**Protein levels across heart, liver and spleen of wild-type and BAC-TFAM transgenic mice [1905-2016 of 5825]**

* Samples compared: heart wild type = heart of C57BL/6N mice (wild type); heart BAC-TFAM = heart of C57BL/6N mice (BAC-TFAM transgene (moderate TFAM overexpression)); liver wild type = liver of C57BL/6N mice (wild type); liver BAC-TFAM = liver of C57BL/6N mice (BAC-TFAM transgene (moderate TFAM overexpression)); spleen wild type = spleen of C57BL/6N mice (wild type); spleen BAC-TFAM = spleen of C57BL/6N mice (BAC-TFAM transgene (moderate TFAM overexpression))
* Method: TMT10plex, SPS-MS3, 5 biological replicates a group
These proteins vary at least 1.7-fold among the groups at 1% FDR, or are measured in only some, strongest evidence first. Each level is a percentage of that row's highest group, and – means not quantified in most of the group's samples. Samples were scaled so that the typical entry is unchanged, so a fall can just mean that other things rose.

* Iron-sulfur cluster assembly enzyme ISCU (Iscu) [Q9D7P6] | heart wild type = 97, heart BAC-TFAM = 100, liver wild type = 75, liver BAC-TFAM = 66, spleen wild type = 13, spleen BAC-TFAM = 12
* Ubiquitin carboxyl-terminal hydrolase 8 (Usp8) [Q80U87] | heart wild type = 17, heart BAC-TFAM = 17, liver wild type = 65, liver BAC-TFAM = 57, spleen wild type = 98, spleen BAC-TFAM = 100
* Lon protease homolog, mitochondrial (Lonp1) [Q8CGK3] | heart wild type = 81, heart BAC-TFAM = 100, liver wild type = 58, liver BAC-TFAM = 54, spleen wild type = 15, spleen BAC-TFAM = 15
* Peptide-N(4)-(N-acetyl-beta-glucosaminyl)asparagine amidase (Ngly1) [Q9JI78] | heart wild type = 16, heart BAC-TFAM = 18, liver wild type = 99, liver BAC-TFAM = 92, spleen wild type = 82, spleen BAC-TFAM = 100
* Regulator of cell cycle RGCC (Rgcc) [Q9DBX1] | heart wild type = 89, heart BAC-TFAM = 100, liver wild type = –, liver BAC-TFAM = –, spleen wild type = 5, spleen BAC-TFAM = 5
* DENN domain-containing protein 5B (Dennd5b) [A2RSQ0] | heart wild type = –, heart BAC-TFAM = –, liver wild type = 90, liver BAC-TFAM = 100, spleen wild type = 9, spleen BAC-TFAM = 9
* Thioredoxin-dependent peroxide reductase, mitochondrial (Prdx3) [P20108] | heart wild type = 81, heart BAC-TFAM = 100, liver wild type = 25, liver BAC-TFAM = 29, spleen wild type = 14, spleen BAC-TFAM = 11
* Centrosomal protein of 57 kDa (Cep57) [Q8CEE0] | heart wild type = –, heart BAC-TFAM = –, liver wild type = 9, liver BAC-TFAM = 9, spleen wild type = 100, spleen BAC-TFAM = 96
* Thioredoxin domain-containing protein 5 (Txndc5) [Q91W90] | heart wild type = 16, heart BAC-TFAM = 18, liver wild type = 100, liver BAC-TFAM = 93, spleen wild type = 83, spleen BAC-TFAM = 84
* Rho guanine nucleotide exchange factor 5 (Arhgef5) [E9Q7D5] | heart wild type = 14, heart BAC-TFAM = 16, liver wild type = 99, liver BAC-TFAM = 100, spleen wild type = 16, spleen BAC-TFAM = 19
* Active breakpoint cluster region-related protein (Abr) [Q5SSL4] | heart wild type = 13, heart BAC-TFAM = 14, liver wild type = 18, liver BAC-TFAM = 19, spleen wild type = 86, spleen BAC-TFAM = 100
* Iron-sulfur cluster assembly 1 homolog, mitochondrial (Isca1) [Q9D924] | heart wild type = 93, heart BAC-TFAM = 100, liver wild type = 16, liver BAC-TFAM = 16, spleen wild type = 10, spleen BAC-TFAM = 11
* Bcl-2-like protein 13 (Bcl2l13) [P59017] | heart wild type = 99, heart BAC-TFAM = 100, liver wild type = 29, liver BAC-TFAM = 33, spleen wild type = 9, spleen BAC-TFAM = 10
* Sorbin and SH3 domain-containing protein 2 (Sorbs2) [Q3UTJ2] | heart wild type = 95, heart BAC-TFAM = 100, liver wild type = 17, liver BAC-TFAM = 13, spleen wild type = 26, spleen BAC-TFAM = 26
* Adaptin ear-binding coat-associated protein 2 (Necap2) [Q9D1J1] | heart wild type = 15, heart BAC-TFAM = 14, liver wild type = 18, liver BAC-TFAM = 19, spleen wild type = 91, spleen BAC-TFAM = 100
* Small ribosomal subunit protein mS35 (Mrps35) [Q8BJZ4] | heart wild type = 84, heart BAC-TFAM = 100, liver wild type = 51, liver BAC-TFAM = 47, spleen wild type = 16, spleen BAC-TFAM = 20
* Thioredoxin-related transmembrane protein 2 (Tmx2) [Q9D710] | heart wild type = 92, heart BAC-TFAM = 100, liver wild type = 22, liver BAC-TFAM = 22, spleen wild type = 10, spleen BAC-TFAM = 12
* Integrin beta-4 (Itgb4) [A2A863] | heart wild type = 7, heart BAC-TFAM = 6, liver wild type = 13, liver BAC-TFAM = 10, spleen wild type = 100, spleen BAC-TFAM = 100
* GrpE protein homolog 1, mitochondrial (Grpel1) [Q99LP6] | heart wild type = 94, heart BAC-TFAM = 100, liver wild type = 45, liver BAC-TFAM = 43, spleen wild type = 16, spleen BAC-TFAM = 18
* 130kDa Protein 4.1B MEF cell isoform (Epb41l3) [A7YY80] | heart wild type = 38, heart BAC-TFAM = 39, liver wild type = 9, liver BAC-TFAM = 10, spleen wild type = 99, spleen BAC-TFAM = 100
* Calcineurin subunit B type 1 (Ppp3r1) [Q63810] | heart wild type = 79, heart BAC-TFAM = 100, liver wild type = 8, liver BAC-TFAM = 8, spleen wild type = 52, spleen BAC-TFAM = 61
* ATP-dependent RNA helicase SUPV3L1, mitochondrial (Supv3l1) [Q80YD1] | heart wild type = 100, heart BAC-TFAM = 99, liver wild type = 15, liver BAC-TFAM = 14, spleen wild type = 11, spleen BAC-TFAM = 12
* Protein FAM162A (Fam162a) [Q9D6U8] | heart wild type = 91, heart BAC-TFAM = 100, liver wild type = 30, liver BAC-TFAM = 28, spleen wild type = 11, spleen BAC-TFAM = 11
* Zinc finger protein 629 (Znf629) [Q6A085] | heart wild type = 41, heart BAC-TFAM = 44, liver wild type = 7, liver BAC-TFAM = 9, spleen wild type = 100, spleen BAC-TFAM = 92
* LRP chaperone MESD (Mesd) [Q9ERE7] | heart wild type = 30, heart BAC-TFAM = 35, liver wild type = 100, liver BAC-TFAM = 99, spleen wild type = 13, spleen BAC-TFAM = 13
* Adenomatous polyposis coli protein (Apc) [Q61315] | heart wild type = 45, heart BAC-TFAM = 40, liver wild type = 100, liver BAC-TFAM = 92, spleen wild type = 13, spleen BAC-TFAM = 12
* Amyloid-beta precursor protein (App) [P12023] | heart wild type = –, heart BAC-TFAM = –, liver wild type = 9, liver BAC-TFAM = 8, spleen wild type = 100, spleen BAC-TFAM = 96
* DNA polymerase iota (Poli) [Q6R3M4] | heart wild type = –, heart BAC-TFAM = –, liver wild type = 4, liver BAC-TFAM = 9, spleen wild type = 88, spleen BAC-TFAM = 100
* Cysteine desulfurase (Nfs1) [Q9Z1J3] | heart wild type = 93, heart BAC-TFAM = 100, liver wild type = 33, liver BAC-TFAM = 37, spleen wild type = 13, spleen BAC-TFAM = 13
* Craniofacial development protein 1 (Cfdp1) [O88271] | heart wild type = 17, heart BAC-TFAM = 18, liver wild type = 63, liver BAC-TFAM = 67, spleen wild type = 100, spleen BAC-TFAM = 100
* Serine protease HTRA2, mitochondrial (Htra2) [Q9JIY5] | heart wild type = 98, heart BAC-TFAM = 100, liver wild type = 24, liver BAC-TFAM = 19, spleen wild type = 14, spleen BAC-TFAM = 12
* ATP synthase F(0) complex subunit k, mitochondrial (Atp5mk) [Q78IK2] | heart wild type = 69, heart BAC-TFAM = 100, liver wild type = 28, liver BAC-TFAM = 31, spleen wild type = 5, spleen BAC-TFAM = 6
* Ferrochelatase, mitochondrial (Fech) [P22315] | heart wild type = 96, heart BAC-TFAM = 100, liver wild type = 40, liver BAC-TFAM = 37, spleen wild type = 17, spleen BAC-TFAM = 11
* Mitochondrial import inner membrane translocase subunit Tim23 (Timm23) [Q9WTQ8] | heart wild type = 80, heart BAC-TFAM = 100, liver wild type = 16, liver BAC-TFAM = 15, spleen wild type = 19, spleen BAC-TFAM = 18
* Secretogranin-2 (Scg2) [Q03517] | heart wild type = 100, heart BAC-TFAM = 79, liver wild type = –, liver BAC-TFAM = –, spleen wild type = 6, spleen BAC-TFAM = 7
* Interferon regulatory factor 2 (Irf2) [P23906] | heart wild type = –, heart BAC-TFAM = –, liver wild type = 7, liver BAC-TFAM = 7, spleen wild type = 100, spleen BAC-TFAM = 95
* Heme-binding protein 1 (Hebp1) [Q9R257] | heart wild type = 12, heart BAC-TFAM = 13, liver wild type = 100, liver BAC-TFAM = 89, spleen wild type = 44, spleen BAC-TFAM = 38
* B-cell CLL/lymphoma 9-like protein (Bcl9l) [Q67FY2] | heart wild type = 13, heart BAC-TFAM = 14, liver wild type = 39, liver BAC-TFAM = 37, spleen wild type = 100, spleen BAC-TFAM = 97
* NF-kappa-B-activating protein (Nkap) [Q9D0F4] | heart wild type = 11, heart BAC-TFAM = 12, liver wild type = 53, liver BAC-TFAM = 45, spleen wild type = 100, spleen BAC-TFAM = 96
* Protein MIX23 (Mix23) [Q8R3Q6] | heart wild type = 75, heart BAC-TFAM = 74, liver wild type = 100, liver BAC-TFAM = 85, spleen wild type = 13, spleen BAC-TFAM = 11
* Deoxynucleoside triphosphate triphosphohydrolase SAMHD1 (Samhd1) [Q60710] | heart wild type = 12, heart BAC-TFAM = 12, liver wild type = 17, liver BAC-TFAM = 20, spleen wild type = 90, spleen BAC-TFAM = 100
* CUGBP Elav-like family member 1 (Celf1) [P28659] | heart wild type = 18, heart BAC-TFAM = 18, liver wild type = 100, liver BAC-TFAM = 91, spleen wild type = 17, spleen BAC-TFAM = 16
* E3 ubiquitin-protein ligase ZNF598 (Znf598) [Q80YR4] | heart wild type = 16, heart BAC-TFAM = 17, liver wild type = 100, liver BAC-TFAM = 97, spleen wild type = 24, spleen BAC-TFAM = 26
* Histone-lysine N-methyltransferase SETD1A (Setd1a) [E9PYH6] | heart wild type = 10, heart BAC-TFAM = 10, liver wild type = 29, liver BAC-TFAM = 27, spleen wild type = 96, spleen BAC-TFAM = 100
* Adenylyl cyclase-associated protein 1 (Cap1) [P40124] | heart wild type = 13, heart BAC-TFAM = 12, liver wild type = 32, liver BAC-TFAM = 35, spleen wild type = 88, spleen BAC-TFAM = 100
* ATP-dependent DNA/RNA helicase DHX36 (Dhx36) [Q8VHK9] | heart wild type = 13, heart BAC-TFAM = 14, liver wild type = 97, liver BAC-TFAM = 100, spleen wild type = 34, spleen BAC-TFAM = 39
* Trem-like transcript 1 protein (Treml1) [Q8K558] | heart wild type = 31, heart BAC-TFAM = 35, liver wild type = 8, liver BAC-TFAM = 8, spleen wild type = 100, spleen BAC-TFAM = 80
* ESF1 homolog (Esf1) [Q3V1V3] | heart wild type = 12, heart BAC-TFAM = 14, liver wild type = 49, liver BAC-TFAM = 44, spleen wild type = 100, spleen BAC-TFAM = 95
* Translation initiation factor eIF2B subunit beta (Eif2b2) [Q99LD9] | heart wild type = 48, heart BAC-TFAM = 47, liver wild type = 93, liver BAC-TFAM = 100, spleen wild type = 18, spleen BAC-TFAM = 17
* Ubiquitin carboxyl-terminal hydrolase isozyme L1 (Uchl1) [Q9R0P9] | heart wild type = 100, heart BAC-TFAM = 71, liver wild type = –, liver BAC-TFAM = –, spleen wild type = 9, spleen BAC-TFAM = 9
* Zinc finger E-box-binding homeobox 2 (Zeb2) [Q9R0G7] | heart wild type = –, heart BAC-TFAM = –, liver wild type = 10, liver BAC-TFAM = 11, spleen wild type = 91, spleen BAC-TFAM = 100
* Leucine-rich PPR motif-containing protein, mitochondrial (Lrpprc) [Q6PB66] | heart wild type = 76, heart BAC-TFAM = 100, liver wild type = 35, liver BAC-TFAM = 40, spleen wild type = 10, spleen BAC-TFAM = 10
* Nucleolar protein 14 (Nop14) [Q8R3N1] | heart wild type = 12, heart BAC-TFAM = 13, liver wild type = 66, liver BAC-TFAM = 58, spleen wild type = 100, spleen BAC-TFAM = 94
* Large ribosomal subunit protein uL18m (Mrpl18) [Q9CQL5] | heart wild type = 97, heart BAC-TFAM = 100, liver wild type = 26, liver BAC-TFAM = 27, spleen wild type = 13, spleen BAC-TFAM = 13
* Protein PALS1 (Pals1) [Q9JLB2] | heart wild type = 15, heart BAC-TFAM = 15, liver wild type = 100, liver BAC-TFAM = 88, spleen wild type = 21, spleen BAC-TFAM = 21
* 40-kDa huntingtin-associated protein (F8a1) [Q00558] | heart wild type = 14, heart BAC-TFAM = 15, liver wild type = 36, liver BAC-TFAM = 41, spleen wild type = 95, spleen BAC-TFAM = 100
* NAD-dependent protein deacetylase sirtuin-1 (Sirt1) [Q923E4] | heart wild type = 27, heart BAC-TFAM = 29, liver wild type = 7, liver BAC-TFAM = 7, spleen wild type = 100, spleen BAC-TFAM = 95
* ATP-dependent DNA helicase DDX31 (Ddx31) [Q6NZQ2] | heart wild type = –, heart BAC-TFAM = –, liver wild type = 10, liver BAC-TFAM = 10, spleen wild type = 92, spleen BAC-TFAM = 100
* Enhancer of polycomb homolog 2 (Epc2) [Q8C0I4] | heart wild type = –, heart BAC-TFAM = –, liver wild type = 8, liver BAC-TFAM = 10, spleen wild type = 100, spleen BAC-TFAM = 100
* GTPase IMAP family member 4 (Gimap4) [Q99JY3] | heart wild type = 20, heart BAC-TFAM = 20, liver wild type = 13, liver BAC-TFAM = 17, spleen wild type = 93, spleen BAC-TFAM = 100
* DENN domain-containing protein 1B (Dennd1b) [Q3U1T9] | heart wild type = 57, heart BAC-TFAM = 48, liver wild type = 13, liver BAC-TFAM = 14, spleen wild type = 88, spleen BAC-TFAM = 100
* Exocyst complex component 6B (Exoc6b) [A6H5Z3] | heart wild type = 14, heart BAC-TFAM = 11, liver wild type = 19, liver BAC-TFAM = 19, spleen wild type = 100, spleen BAC-TFAM = 93
* Eukaryotic translation initiation factor 1A (Eif1a) [Q60872] | heart wild type = 14, heart BAC-TFAM = 11, liver wild type = 100, liver BAC-TFAM = 94, spleen wild type = 46, spleen BAC-TFAM = 45
* Histone-lysine N-methyltransferase 2D (Kmt2d) [Q6PDK2] | heart wild type = –, heart BAC-TFAM = –, liver wild type = 10, liver BAC-TFAM = 11, spleen wild type = 100, spleen BAC-TFAM = 98
* Retinoblastoma-binding protein 5 (Rbbp5) [Q8BX09] | heart wild type = 10, heart BAC-TFAM = 13, liver wild type = 9, liver BAC-TFAM = 11, spleen wild type = 100, spleen BAC-TFAM = 94
* Plastin-3 (Pls3) [Q99K51] | heart wild type = 64, heart BAC-TFAM = 73, liver wild type = 92, liver BAC-TFAM = 100, spleen wild type = 13, spleen BAC-TFAM = 14
* Kalirin, RhoGEF kinase (Kalrn) [D3Z534] | heart wild type = –, heart BAC-TFAM = –, liver wild type = 4, liver BAC-TFAM = 6, spleen wild type = 92, spleen BAC-TFAM = 100
* Equilibrative nucleoside transporter 1 (Slc29a1) [Q9JIM1] | heart wild type = –, heart BAC-TFAM = –, liver wild type = 73, liver BAC-TFAM = 100, spleen wild type = 4, spleen BAC-TFAM = 3
* Delta-1-pyrroline-5-carboxylate synthase (Aldh18a1) [Q9Z110] | heart wild type = 13, heart BAC-TFAM = 14, liver wild type = –, liver BAC-TFAM = –, spleen wild type = 100, spleen BAC-TFAM = 95
* Rho guanine nucleotide exchange factor 40 (Arhgef40) [Q3UPH7] | heart wild type = 82, heart BAC-TFAM = 100, liver wild type = 78, liver BAC-TFAM = 83, spleen wild type = 12, spleen BAC-TFAM = 10
* Active regulator of SIRT1 (Rps19bp1) [Q8C6B9] | heart wild type = –, heart BAC-TFAM = –, liver wild type = 9, liver BAC-TFAM = 9, spleen wild type = 100, spleen BAC-TFAM = 100
* Nestin (Nes) [Q6P5H2] | heart wild type = 100, heart BAC-TFAM = 91, liver wild type = 13, liver BAC-TFAM = 13, spleen wild type = 32, spleen BAC-TFAM = 32
* Acylcarnitine hydrolase (Ces2c) [Q91WG0] | heart wild type = 6, heart BAC-TFAM = 6, liver wild type = 100, liver BAC-TFAM = 64, spleen wild type = 9, spleen BAC-TFAM = 7
* NADH dehydrogenase [ubiquinone] 1 alpha subcomplex subunit 11 (Ndufa11) [Q9D8B4] | heart wild type = 100, heart BAC-TFAM = 87, liver wild type = 14, liver BAC-TFAM = 14, spleen wild type = 13, spleen BAC-TFAM = 11
* Stress-70 protein, mitochondrial (Hspa9) [P38647] | heart wild type = 100, heart BAC-TFAM = 92, liver wild type = 72, liver BAC-TFAM = 66, spleen wild type = 15, spleen BAC-TFAM = 15
* CXXC-type zinc finger protein 1 (Cxxc1) [Q9CWW7] | heart wild type = 10, heart BAC-TFAM = 9, liver wild type = 20, liver BAC-TFAM = 18, spleen wild type = 91, spleen BAC-TFAM = 100
* DNA fragmentation factor subunit alpha (Dffa) [O54786] | heart wild type = 39, heart BAC-TFAM = 37, liver wild type = 14, liver BAC-TFAM = 14, spleen wild type = 83, spleen BAC-TFAM = 100
* Platelet endothelial cell adhesion molecule (Pecam1) [Q08481] | heart wild type = 40, heart BAC-TFAM = 41, liver wild type = 17, liver BAC-TFAM = 20, spleen wild type = 97, spleen BAC-TFAM = 100
* Unconventional myosin-Id (Myo1d) [Q5SYD0] | heart wild type = 40, heart BAC-TFAM = 53, liver wild type = 9, liver BAC-TFAM = 11, spleen wild type = 97, spleen BAC-TFAM = 100
* OCIA domain-containing protein 1 (Ociad1) [Q9CRD0] | heart wild type = 83, heart BAC-TFAM = 100, liver wild type = 40, liver BAC-TFAM = 45, spleen wild type = 10, spleen BAC-TFAM = 10
* Peroxisomal multifunctional enzyme type 2 (Hsd17b4) [P51660] | heart wild type = 30, heart BAC-TFAM = 33, liver wild type = 100, liver BAC-TFAM = 99, spleen wild type = 16, spleen BAC-TFAM = 15
* Exosome complex component RRP41 (Exosc4) [Q921I9] | heart wild type = 13, heart BAC-TFAM = 14, liver wild type = 39, liver BAC-TFAM = 43, spleen wild type = 95, spleen BAC-TFAM = 100
* Chromodomain-helicase-DNA-binding protein 8 (Chd8) [Q09XV5] | heart wild type = –, heart BAC-TFAM = –, liver wild type = 13, liver BAC-TFAM = 12, spleen wild type = 94, spleen BAC-TFAM = 100
* Inter alpha-trypsin inhibitor, heavy chain 4 (Itih4) [A6X935] | heart wild type = 100, heart BAC-TFAM = 94, liver wild type = 61, liver BAC-TFAM = 46, spleen wild type = 15, spleen BAC-TFAM = 15
* IgG receptor FcRn large subunit p51 (Fcgrt) [Q61559] | heart wild type = 61, heart BAC-TFAM = 56, liver wild type = 100, liver BAC-TFAM = 97, spleen wild type = 14, spleen BAC-TFAM = 16
* Glycogenin-1 (Gyg1) [Q9R062] | heart wild type = 100, heart BAC-TFAM = 81, liver wild type = 11, liver BAC-TFAM = 10, spleen wild type = 19, spleen BAC-TFAM = 16
* Mediator of RNA polymerase II transcription subunit 17 (Med17) [Q8VCD5] | heart wild type = –, heart BAC-TFAM = –, liver wild type = 7, liver BAC-TFAM = 8, spleen wild type = 100, spleen BAC-TFAM = 88
* Intercellular adhesion molecule 1 (Icam1) [P13597] | heart wild type = 20, heart BAC-TFAM = 19, liver wild type = 23, liver BAC-TFAM = 21, spleen wild type = 98, spleen BAC-TFAM = 100
* Selenoprotein M (Selenom) [Q8VHC3] | heart wild type = 92, heart BAC-TFAM = 100, liver wild type = 12, liver BAC-TFAM = 11, spleen wild type = 32, spleen BAC-TFAM = 40
* Large subunit GTPase 1 homolog (Lsg1) [Q3UM18] | heart wild type = 10, heart BAC-TFAM = 10, liver wild type = 67, liver BAC-TFAM = 50, spleen wild type = 100, spleen BAC-TFAM = 94
* Copper transport protein ATOX1 (Atox1) [O08997] | heart wild type = 100, heart BAC-TFAM = 99, liver wild type = 99, liver BAC-TFAM = 92, spleen wild type = 13, spleen BAC-TFAM = 12
* Mitochondrial import inner membrane translocase subunit TIM14 (Dnajc19) [Q9CQV7] | heart wild type = 100, heart BAC-TFAM = 96, liver wild type = 38, liver BAC-TFAM = 30, spleen wild type = 9, spleen BAC-TFAM = 8
* Microtubule-associated protein RP/EB family member 2 (Mapre2) [Q8R001] | heart wild type = 81, heart BAC-TFAM = 100, liver wild type = 9, liver BAC-TFAM = 9, spleen wild type = 27, spleen BAC-TFAM = 26
* Prostaglandin E synthase 2 (Ptges2) [Q8BWM0] | heart wild type = 89, heart BAC-TFAM = 100, liver wild type = 52, liver BAC-TFAM = 49, spleen wild type = 11, spleen BAC-TFAM = 11
* CD2-associated protein (Cd2ap) [Q9JLQ0] | heart wild type = 20, heart BAC-TFAM = 20, liver wild type = 41, liver BAC-TFAM = 43, spleen wild type = 96, spleen BAC-TFAM = 100
* Inter-alpha-trypsin inhibitor heavy chain H5 (Itih5) [Q8BJD1] | heart wild type = 100, heart BAC-TFAM = 86, liver wild type = –, liver BAC-TFAM = –, spleen wild type = 9, spleen BAC-TFAM = 8
* Ribosome biogenesis protein BRX1 homolog (Brix1) [Q9DCA5] | heart wild type = 12, heart BAC-TFAM = 12, liver wild type = 20, liver BAC-TFAM = 22, spleen wild type = 93, spleen BAC-TFAM = 100
* Crooked neck-like protein 1 (Crnkl1) [P63154] | heart wild type = 12, heart BAC-TFAM = 13, liver wild type = 24, liver BAC-TFAM = 24, spleen wild type = 92, spleen BAC-TFAM = 100
* Ribosome quality control complex subunit TCF25 (Tcf25) [Q8R3L2] | heart wild type = 14, heart BAC-TFAM = 14, liver wild type = 100, liver BAC-TFAM = 84, spleen wild type = 24, spleen BAC-TFAM = 21
* Transcription initiation factor IIB (Gtf2b) [P62915] | heart wild type = –, heart BAC-TFAM = –, liver wild type = 12, liver BAC-TFAM = 12, spleen wild type = 92, spleen BAC-TFAM = 100
* Selenocysteine insertion sequence-binding protein 2 (Secisbp2) [Q3U1C4] | heart wild type = –, heart BAC-TFAM = –, liver wild type = 10, liver BAC-TFAM = 8, spleen wild type = 89, spleen BAC-TFAM = 100
* Transmembrane 9 superfamily member 4 (Tm9sf4) [Q8BH24] | heart wild type = –, heart BAC-TFAM = –, liver wild type = 87, liver BAC-TFAM = 100, spleen wild type = 4, spleen BAC-TFAM = 4
* Stathmin (Stmn1) [P54227] | heart wild type = 7, heart BAC-TFAM = 6, liver wild type = 15, liver BAC-TFAM = 13, spleen wild type = 100, spleen BAC-TFAM = 81
* Nuclear transcription factor Y subunit beta (Nfyb) [P63139] | heart wild type = –, heart BAC-TFAM = –, liver wild type = 5, liver BAC-TFAM = 6, spleen wild type = 100, spleen BAC-TFAM = 95
* U5 small nuclear ribonucleoprotein TSSC4 (Tssc4) [Q9JHE7] | heart wild type = 11, heart BAC-TFAM = 9, liver wild type = 100, liver BAC-TFAM = 92, spleen wild type = 57, spleen BAC-TFAM = 51
* 12S rRNA N(4)-cytidine methyltransferase METTL15 (Mettl15) [Q9DCL4] | heart wild type = 82, heart BAC-TFAM = 100, liver wild type = 15, liver BAC-TFAM = 15, spleen wild type = 15, spleen BAC-TFAM = 15
* Ribosome assembly protein METTL17, mitochondrial (Mettl17) [Q3U2U7] | heart wild type = 89, heart BAC-TFAM = 100, liver wild type = 37, liver BAC-TFAM = 41, spleen wild type = 10, spleen BAC-TFAM = 10
* Lysosomal alpha-glucosidase (Gaa) [P70699] | heart wild type = 29, heart BAC-TFAM = 30, liver wild type = 100, liver BAC-TFAM = 97, spleen wild type = 16, spleen BAC-TFAM = 16
* Transcription factor E2F4 (E2f4) [Q8R0K9] | heart wild type = –, heart BAC-TFAM = –, liver wild type = 11, liver BAC-TFAM = 11, spleen wild type = 99, spleen BAC-TFAM = 100
* Nucleolar protein 16 (Nop16) [Q9CPT5] | heart wild type = 15, heart BAC-TFAM = 15, liver wild type = 95, liver BAC-TFAM = 88, spleen wild type = 96, spleen BAC-TFAM = 100
* Coactosin-like protein (Cotl1) [Q9CQI6] | heart wild type = 8, heart BAC-TFAM = 11, liver wild type = 52, liver BAC-TFAM = 52, spleen wild type = 84, spleen BAC-TFAM = 100
* HCLS1-associated protein X-1 (Hax1) [O35387] | heart wild type = 92, heart BAC-TFAM = 100, liver wild type = 85, liver BAC-TFAM = 76, spleen wild type = 12, spleen BAC-TFAM = 17